== Proteome of human A1847 ovarian cancer cells: parental line versus lines with acquired resistance to dBET6 or a thalidomide-based degrader (1 to 146 of 292) ==

A1847 ovarian cancer cells were grown long-term under PROTAC degraders until resistant populations emerged, and these were compared with the parental, sensitive line. dBET6 is a PROTAC that joins a BET bromodomain ligand to a thalidomide-type ligand for the E3 ligase cereblon, which leads to degradation of BET proteins such as BRD4. The second resistant line was selected with another thalidomide-linked degrader. The study's central question is whether the drug efflux pump MDR1 (ABCB1), which can pump degraders out of cells, drives this resistance.

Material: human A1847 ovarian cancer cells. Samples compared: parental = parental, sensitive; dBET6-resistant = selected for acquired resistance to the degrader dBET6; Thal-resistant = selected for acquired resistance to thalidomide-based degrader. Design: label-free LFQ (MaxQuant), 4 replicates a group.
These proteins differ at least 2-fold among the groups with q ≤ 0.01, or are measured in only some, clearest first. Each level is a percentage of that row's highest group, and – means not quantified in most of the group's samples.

- ANXA3 (Annexin A3) [P12429] [parental = 100, dBET6-resistant = 4, Thal-resistant = 4]
- KRT7 (Keratin, type II cytoskeletal 7) [P08729] [parental = 100, dBET6-resistant = 4, Thal-resistant = 13]
- CROT (Peroxisomal carnitine O-octanoyltransferase) [Q9UKG9] [parental = <1, dBET6-resistant = 100, Thal-resistant = 2]
- SERPINB2 (Plasminogen activator inhibitor 2) [P05120] [parental = 100, dBET6-resistant = 14, Thal-resistant = <1]
- CAVIN2 (Caveolae-associated protein 2) [O95810] [parental = 100, dBET6-resistant = 6, Thal-resistant = 43]
- IGF2BP3 (Insulin-like growth factor 2 mRNA-binding protein 3) [O00425] [parental = 8, dBET6-resistant = 98, Thal-resistant = 100]
- KRT8 (Keratin, type II cytoskeletal 8) [P05787] [parental = 100, dBET6-resistant = 22, Thal-resistant = 18]
- FSCN1 (Fascin) [Q16658] [parental = 100, dBET6-resistant = 14, Thal-resistant = 22]
- TAGLN (Transgelin) [Q01995] [parental = 100, dBET6-resistant = 13, Thal-resistant = 58]
- S100A2 (Protein S100-A2) [P29034] [parental = 100, dBET6-resistant = 15, Thal-resistant = 21]
- NT5E (5'-nucleotidase) [P21589] [parental = 19, dBET6-resistant = 100, Thal-resistant = 76]
- L1CAM (Neural cell adhesion molecule L1) [P32004] [parental = 100, dBET6-resistant = –, Thal-resistant = 3]
- NNMT (Nicotinamide N-methyltransferase) [P40261] [parental = 100, dBET6-resistant = 3, Thal-resistant = –]
- KRT18 (Keratin, type I cytoskeletal 18) [P05783] [parental = 100, dBET6-resistant = 25, Thal-resistant = 22]
- TGM2 (Protein-glutamine gamma-glutamyltransferase 2) [P21980] [parental = 100, dBET6-resistant = 28, Thal-resistant = 22]
- TBC1D2 (TBC1 domain family member 2A) [Q9BYX2] [parental = 100, dBET6-resistant = 38, Thal-resistant = 16]
- CNN2 (Calponin-2) [Q99439] [parental = 100, dBET6-resistant = 14, Thal-resistant = 78]
- PPME1 (Protein phosphatase methylesterase 1) [Q9Y570] [parental = 100, dBET6-resistant = 26, Thal-resistant = 40]
- SFXN3 (Sideroflexin-3) [Q9BWM7] [parental = 100, dBET6-resistant = 16, Thal-resistant = –]
- ABCB1 (ATP-dependent translocase ABCB1) [P08183] [parental = 15, dBET6-resistant = 100, Thal-resistant = 57]
- DAG1 (Dystroglycan 1) [Q14118] [parental = 100, dBET6-resistant = 20, Thal-resistant = 5]
- LGALS3BP (Galectin-3-binding protein) [Q08380] [parental = 100, dBET6-resistant = 9, Thal-resistant = 14]
- ANPEP (Aminopeptidase N) [P15144] [parental = 37, dBET6-resistant = 100, Thal-resistant = 23]
- PLEKHA7 (Pleckstrin homology domain-containing family A member 7) [Q6IQ23] [parental = 100, dBET6-resistant = 11, Thal-resistant = 8]
- FLNC (Filamin-C) [Q14315] [parental = 36, dBET6-resistant = 100, Thal-resistant = 61]
- SH3BGRL3 (SH3 domain-binding glutamic acid-rich-like protein 3) [Q9H299] [parental = 100, dBET6-resistant = 19, Thal-resistant = 16]
- EEF1A2 (Elongation factor 1-alpha 2) [Q05639] [parental = 100, dBET6-resistant = 19, Thal-resistant = 36]
- STK10 (Serine/threonine-protein kinase 10) [O94804] [parental = 100, dBET6-resistant = 14, Thal-resistant = 37]
- PLOD2 (Procollagen-lysine,2-oxoglutarate 5-dioxygenase 2) [O00469] [parental = 100, dBET6-resistant = 40, Thal-resistant = 20]
- APOL2 (Apolipoprotein L2) [Q9BQE5] [parental = 100, dBET6-resistant = 10, Thal-resistant = 15]
- TNS1 (Tensin-1) [Q9HBL0] [parental = 100, dBET6-resistant = 27, Thal-resistant = 14]
- HSPB6 (Heat shock protein beta-6) [O14558] [parental = 13, dBET6-resistant = 100, Thal-resistant = 99]
- ARHGAP29 (Rho GTPase-activating protein 29) [Q52LW3] [parental = 100, dBET6-resistant = 24, Thal-resistant = 14]
- TAGLN2 (Transgelin-2) [P37802] [parental = 100, dBET6-resistant = 30, Thal-resistant = 51]
- SERPINH1 (Serpin H1) [P50454] [parental = 100, dBET6-resistant = 30, Thal-resistant = 49]
- BCAM (Basal cell adhesion molecule) [P50895] [parental = 100, dBET6-resistant = 12, Thal-resistant = 13]
- MDC1 (Mediator of DNA damage checkpoint protein 1) [Q14676] [parental = 29, dBET6-resistant = 93, Thal-resistant = 100]
- ARPC2 (Actin-related protein 2/3 complex subunit 2) [O15144] [parental = 100, dBET6-resistant = 35, Thal-resistant = 40]
- SRI (Sorcin) [P30626] [parental = 28, dBET6-resistant = 100, Thal-resistant = 55]
- NFKB2 (Nuclear factor NF-kappa-B p100 subunit) [Q00653] [parental = 62, dBET6-resistant = 100, Thal-resistant = 28]
- P4HA2 (Prolyl 4-hydroxylase subunit alpha-2) [O15460] [parental = 100, dBET6-resistant = 20, Thal-resistant = 10]
- PEG10 (Retrotransposon-derived protein PEG10) [Q86TG7] [parental = 24, dBET6-resistant = 100, Thal-resistant = 54]
- TGFBI (Transforming growth factor-beta-induced protein ig-h3) [Q15582] [parental = 100, dBET6-resistant = 20, Thal-resistant = 26]
- ALDH7A1 (Alpha-aminoadipic semialdehyde dehydrogenase) [P49419] [parental = 100, dBET6-resistant = 30, Thal-resistant = 35]
- THBS1 (Thrombospondin-1) [P07996] [parental = 100, dBET6-resistant = 18, Thal-resistant = 25]
- PPOX (Protoporphyrinogen oxidase) [P50336] [parental = 14, dBET6-resistant = 83, Thal-resistant = 100]
- NOL10 (Nucleolar protein 10) [Q9BSC4] [parental = 9, dBET6-resistant = 97, Thal-resistant = 100]
- HDHD5 (Haloacid dehalogenase-like hydrolase domain-containing 5) [Q9BXW7] [parental = 40, dBET6-resistant = 10, Thal-resistant = 100]
- TPBG (Trophoblast glycoprotein) [Q13641] [parental = 100, dBET6-resistant = 16, Thal-resistant = 29]
- PFN1 (Profilin-1) [P07737] [parental = 100, dBET6-resistant = 42, Thal-resistant = 46]
- AMOTL2 (Angiomotin-like protein 2) [Q9Y2J4] [parental = 31, dBET6-resistant = 100, Thal-resistant = 33]
- MAP2K3 (Dual specificity mitogen-activated protein kinase kinase 3) [P46734] [parental = 24, dBET6-resistant = 100, Thal-resistant = 78]
- ATIC (Bifunctional purine biosynthesis protein ATIC) [P31939] [parental = 100, dBET6-resistant = 42, Thal-resistant = 53]
- PTPRF (Receptor-type tyrosine-protein phosphatase F) [P10586] [parental = 100, dBET6-resistant = 34, Thal-resistant = 57]
- NAPRT (Nicotinate phosphoribosyltransferase) [Q6XQN6] [parental = 100, dBET6-resistant = 29, Thal-resistant = 17]
- POMP (Proteasome maturation protein) [Q9Y244] [parental = 30, dBET6-resistant = 95, Thal-resistant = 100]
- PALLD (Palladin) [Q8WX93] [parental = 17, dBET6-resistant = 100, Thal-resistant = 87]
- EIF1B (Eukaryotic translation initiation factor 1b) [O60739] [parental = 20, dBET6-resistant = 66, Thal-resistant = 100]
- SERPINE1 (Plasminogen activator inhibitor 1) [P05121] [parental = 37, dBET6-resistant = 100, Thal-resistant = 68]
- ZC3HAV1L (Zinc finger CCCH-type antiviral protein 1-like) [Q96H79] [parental = 100, dBET6-resistant = 12, Thal-resistant = 31]
- ARPC4 (Actin-related protein 2/3 complex subunit 4) [P59998] [parental = 100, dBET6-resistant = 33, Thal-resistant = 45]
- ATAD2 (ATPase family AAA domain-containing protein 2) [Q6PL18] [parental = 39, dBET6-resistant = 72, Thal-resistant = 100]
- DOCK1 (Dedicator of cytokinesis protein 1) [Q14185] [parental = 100, dBET6-resistant = 72, Thal-resistant = 22]
- GTF2A1 (Transcription initiation factor IIA subunit 1) [P52655] [parental = 100, dBET6-resistant = 11, Thal-resistant = 96]
- SPAG9 (C-Jun-amino-terminal kinase-interacting protein 4) [O60271] [parental = 39, dBET6-resistant = 100, Thal-resistant = 79]
- PSMB8 (Proteasome subunit beta type-8) [P28062] [parental = 100, dBET6-resistant = 59, Thal-resistant = 19]
- EXTL2 (Exostosin-like 2) [Q9UBQ6] [parental = 100, dBET6-resistant = 19, Thal-resistant = 18]
- S100A13 (Protein S100-A13) [Q99584] [parental = 100, dBET6-resistant = 40, Thal-resistant = 34]
- PLS3 (Plastin-3) [P13797] [parental = 100, dBET6-resistant = 46, Thal-resistant = 52]
- SLC44A1 (Choline transporter-like protein 1) [Q8WWI5] [parental = 100, dBET6-resistant = 21, Thal-resistant = 28]
- MRPS28 (Small ribosomal subunit protein bS1m) [Q9Y2Q9] [parental = 100, dBET6-resistant = 16, Thal-resistant = 49]
- AGL (Glycogen debranching enzyme) [P35573] [parental = 100, dBET6-resistant = 37, Thal-resistant = 62]
- PLEC (Plectin) [Q15149] [parental = 100, dBET6-resistant = 49, Thal-resistant = 59]
- RELB (Transcription factor RelB) [Q01201] [parental = 53, dBET6-resistant = 100, Thal-resistant = 25]
- FLNB (Filamin-B) [O75369] [parental = 100, dBET6-resistant = 49, Thal-resistant = 54]
- TACC3 (Transforming acidic coiled-coil-containing protein 3) [Q9Y6A5] [parental = 38, dBET6-resistant = 100, Thal-resistant = 86]
- ABCC8 (ATP-binding cassette sub-family C member 8) [Q09428] [parental = 100, dBET6-resistant = 22, Thal-resistant = 26]
- PDLIM1 (PDZ and LIM domain protein 1) [O00151] [parental = 100, dBET6-resistant = 55, Thal-resistant = 41]
- BIN1 (Myc box-dependent-interacting protein 1) [O00499] [parental = 100, dBET6-resistant = 49, Thal-resistant = 34]
- KIF21A (Kinesin-like protein KIF21A) [Q7Z4S6] [parental = 31, dBET6-resistant = 96, Thal-resistant = 100]
- NDRG1 (Protein NDRG1) [Q92597] [parental = 100, dBET6-resistant = 51, Thal-resistant = 32]
- MDH1 (Malate dehydrogenase, cytoplasmic) [P40925] [parental = 100, dBET6-resistant = 40, Thal-resistant = 50]
- PNPLA6 (Patatin-like phospholipase domain-containing protein 6) [Q8IY17] [parental = 100, dBET6-resistant = 53, Thal-resistant = 26]
- UTP23 (rRNA-processing protein UTP23 homolog) [Q9BRU9] [parental = 33, dBET6-resistant = 100, Thal-resistant = 56]
- BDH1 (D-beta-hydroxybutyrate dehydrogenase, mitochondrial) [Q02338] [parental = 100, dBET6-resistant = 26, Thal-resistant = 59]
- IGF2BP1 (Insulin-like growth factor 2 mRNA-binding protein 1) [Q9NZI8] [parental = 46, dBET6-resistant = 100, Thal-resistant = 97]
- KIF20B (Kinesin-like protein KIF20B) [Q96Q89] [parental = 28, dBET6-resistant = 100, Thal-resistant = 94]
- HERC4 (Probable E3 ubiquitin-protein ligase HERC4) [Q5GLZ8] [parental = 100, dBET6-resistant = 39, Thal-resistant = 39]
- ICAM1 (Intercellular adhesion molecule 1) [P05362] [parental = 52, dBET6-resistant = 100, Thal-resistant = 42]
- CAND1 (Cullin-associated NEDD8-dissociated protein 1) [Q86VP6] [parental = 100, dBET6-resistant = 47, Thal-resistant = 50]
- APBB1IP (Amyloid beta A4 precursor protein-binding family B member 1-interacting protein) [Q7Z5R6] [parental = 43, dBET6-resistant = 36, Thal-resistant = 100]
- SLC39A14 (Metal cation symporter ZIP14) [Q15043] [parental = 25, dBET6-resistant = 100, Thal-resistant = 46]
- S100A16 (Protein S100-A16) [Q96FQ6] [parental = 100, dBET6-resistant = 18, Thal-resistant = 28]
- PHLPP1 (PH domain leucine-rich repeat-containing protein phosphatase 1) [O60346] [parental = 100, dBET6-resistant = –, Thal-resistant = 17]
- GSTO1 (Glutathione S-transferase omega-1) [P78417] [parental = 100, dBET6-resistant = 60, Thal-resistant = 41]
- XRCC5 (X-ray repair cross-complementing protein 5) [P13010] [parental = 100, dBET6-resistant = 40, Thal-resistant = 44]
- NLRP7 (NACHT, LRR and PYD domains-containing protein 7) [Q8WX94] [parental = 100, dBET6-resistant = 18, Thal-resistant = 39]
- ARPC3 (Actin-related protein 2/3 complex subunit 3) [O15145] [parental = 100, dBET6-resistant = 24, Thal-resistant = 49]
- ACADSB (Short/branched chain specific acyl-CoA dehydrogenase, mitochondrial) [P45954] [parental = 100, dBET6-resistant = 25, Thal-resistant = 30]
- SLC25A4 (ADP/ATP translocase 1) [P12235] [parental = 100, dBET6-resistant = 27, Thal-resistant = 26]
- ITGA6 (Integrin alpha-6) [P23229] [parental = 100, dBET6-resistant = 54, Thal-resistant = 34]
- ASNS (Asparagine synthetase [glutamine-hydrolyzing]) [P08243] [parental = 43, dBET6-resistant = 78, Thal-resistant = 100]
- PHLDA2 (Pleckstrin homology-like domain family A member 2) [Q53GA4] [parental = 100, dBET6-resistant = 41, Thal-resistant = 37]
- DST (Dystonin) [Q03001] [parental = 50, dBET6-resistant = 100, Thal-resistant = 89]
- NEFH (Neurofilament heavy polypeptide) [P12036] [parental = 100, dBET6-resistant = 24, Thal-resistant = 44]
- TAF2 (Transcription initiation factor TFIID subunit 2) [Q6P1X5] [parental = 29, dBET6-resistant = 48, Thal-resistant = 100]
- CORO1A (Coronin-1A) [P31146] [parental = 100, dBET6-resistant = 25, Thal-resistant = –]
- BLOC1S6 (Biogenesis of lysosome-related organelles complex 1 subunit 6) [Q9UL45] [parental = 27, dBET6-resistant = 76, Thal-resistant = 100]
- GSTM3 (Glutathione S-transferase Mu 3) [P21266] [parental = 100, dBET6-resistant = 38, Thal-resistant = 43]
- MDN1 (Midasin) [Q9NU22] [parental = 46, dBET6-resistant = 84, Thal-resistant = 100]
- XRCC6 (X-ray repair cross-complementing protein 6) [P12956] [parental = 100, dBET6-resistant = 50, Thal-resistant = 58]
- CLIC3 (Chloride intracellular channel protein 3) [O95833] [parental = 100, dBET6-resistant = 27, Thal-resistant = –]
- HPCAL1/HPCA (Hippocalcin-like protein 1) [P37235] [parental = 100, dBET6-resistant = 30, Thal-resistant = 47]
- SLC25A24 (Mitochondrial adenyl nucleotide antiporter SLC25A24) [Q6NUK1] [parental = 100, dBET6-resistant = 49, Thal-resistant = 49]
- ANXA6 (Annexin A6) [P08133] [parental = 100, dBET6-resistant = 36, Thal-resistant = 46]
- PCBD1 (Pterin-4-alpha-carbinolamine dehydratase) [P61457] [parental = 100, dBET6-resistant = 70, Thal-resistant = 39]
- MVP (Major vault protein) [Q14764] [parental = 100, dBET6-resistant = 65, Thal-resistant = 47]
- CT45A10/CT45A2/CT45A9/… (Cancer/testis antigen family 45 member A10) [P0DMU9] [parental = 33, dBET6-resistant = 72, Thal-resistant = 100]
- ACTR2 (Actin-related protein 2) [P61160] [parental = 100, dBET6-resistant = 50, Thal-resistant = 47]
- TIMM8B (Mitochondrial import inner membrane translocase subunit Tim8 B) [Q9Y5J9] [parental = 27, dBET6-resistant = 38, Thal-resistant = 100]
- GLUD1/GLUD2 (Glutamate dehydrogenase 1, mitochondrial) [P00367] [parental = 45, dBET6-resistant = 100, Thal-resistant = 81]
- CAV1 (Caveolin-1) [Q03135] [parental = 100, dBET6-resistant = 24, Thal-resistant = 43]
- TTK (Dual specificity protein kinase TTK) [P33981] [parental = 45, dBET6-resistant = 94, Thal-resistant = 100]
- G6PD (Glucose-6-phosphate 1-dehydrogenase) [P11413] [parental = 100, dBET6-resistant = 42, Thal-resistant = 50]
- INA (Alpha-internexin) [Q16352] [parental = 100, dBET6-resistant = 26, Thal-resistant = 29]
- CDK5RAP2 (CDK5 regulatory subunit-associated protein 2) [Q96SN8] [parental = 34, dBET6-resistant = 93, Thal-resistant = 100]
- PSME1 (Proteasome activator complex subunit 1) [Q06323] [parental = 100, dBET6-resistant = 71, Thal-resistant = 48]
- PIEZO1 (Piezo-type mechanosensitive ion channel component 1) [Q92508] [parental = 30, dBET6-resistant = 100, Thal-resistant = 77]
- HINT1 (Adenosine 5'-monophosphoramidase HINT1) [P49773] [parental = 100, dBET6-resistant = 48, Thal-resistant = 32]
- STX12 (Syntaxin-12) [Q86Y82] [parental = 43, dBET6-resistant = 100, Thal-resistant = 73]
- KIFC1 (Kinesin-like protein KIFC1) [Q9BW19] [parental = 45, dBET6-resistant = 91, Thal-resistant = 100]
- CNN3 (Calponin-3) [Q15417] [parental = 100, dBET6-resistant = 49, Thal-resistant = 58]
- ARHGEF28 (Rho guanine nucleotide exchange factor 28) [Q8N1W1] [parental = 100, dBET6-resistant = 25, Thal-resistant = 28]
- TBC1D5 (TBC1 domain family member 5) [Q92609] [parental = 100, dBET6-resistant = 23, Thal-resistant = 70]
- ACSF2 (Medium-chain acyl-CoA ligase ACSF2, mitochondrial) [Q96CM8] [parental = 100, dBET6-resistant = 24, Thal-resistant = 26]
- SGPL1 (Sphingosine-1-phosphate lyase 1) [O95470] [parental = 100, dBET6-resistant = 44, Thal-resistant = 38]
- SEC23B (Protein transport protein Sec23B) [Q15437] [parental = 47, dBET6-resistant = 100, Thal-resistant = 57]
- IFI16 (Gamma-interferon-inducible protein 16) [Q16666] [parental = 100, dBET6-resistant = 82, Thal-resistant = 32]
- BAG3 (BAG family molecular chaperone regulator 3) [O95817] [parental = 50, dBET6-resistant = 100, Thal-resistant = 59]
- ADK (Adenosine kinase) [P55263] [parental = 100, dBET6-resistant = 83, Thal-resistant = 50]
- PARP14 (Protein mono-ADP-ribosyltransferase PARP14) [Q460N5] [parental = 100, dBET6-resistant = 27, Thal-resistant = –]
- TPM1 (Tropomyosin alpha-1 chain) [P09493] [parental = 100, dBET6-resistant = 25, Thal-resistant = 30]
- EEF1B2 (Elongation factor 1-beta) [P24534] [parental = 100, dBET6-resistant = 33, Thal-resistant = 48]
- OXR1 (Oxidation resistance protein 1) [Q8N573] [parental = 40, dBET6-resistant = 98, Thal-resistant = 100]
- P4HA1 (Prolyl 4-hydroxylase subunit alpha-1) [P13674] [parental = 100, dBET6-resistant = 59, Thal-resistant = 48]
- SMAD5/SMAD1 (Mothers against decapentaplegic homolog 5) [Q99717] [parental = 100, dBET6-resistant = –, Thal-resistant = 28]

ABCB1 is at 15% of its peak in parental cells, highest in the dBET6-resistant line and intermediate (57%) in the line resistant to the thalidomide-based degrader, fitting efflux-mediated resistance. Epithelial proteins such as annexin A3 and keratins 7, 8 and 18 are highest in parental cells and much lower in both resistant lines. Resistant lines are selected populations, so some differences may reflect drift during selection and not the resistance mechanism itself.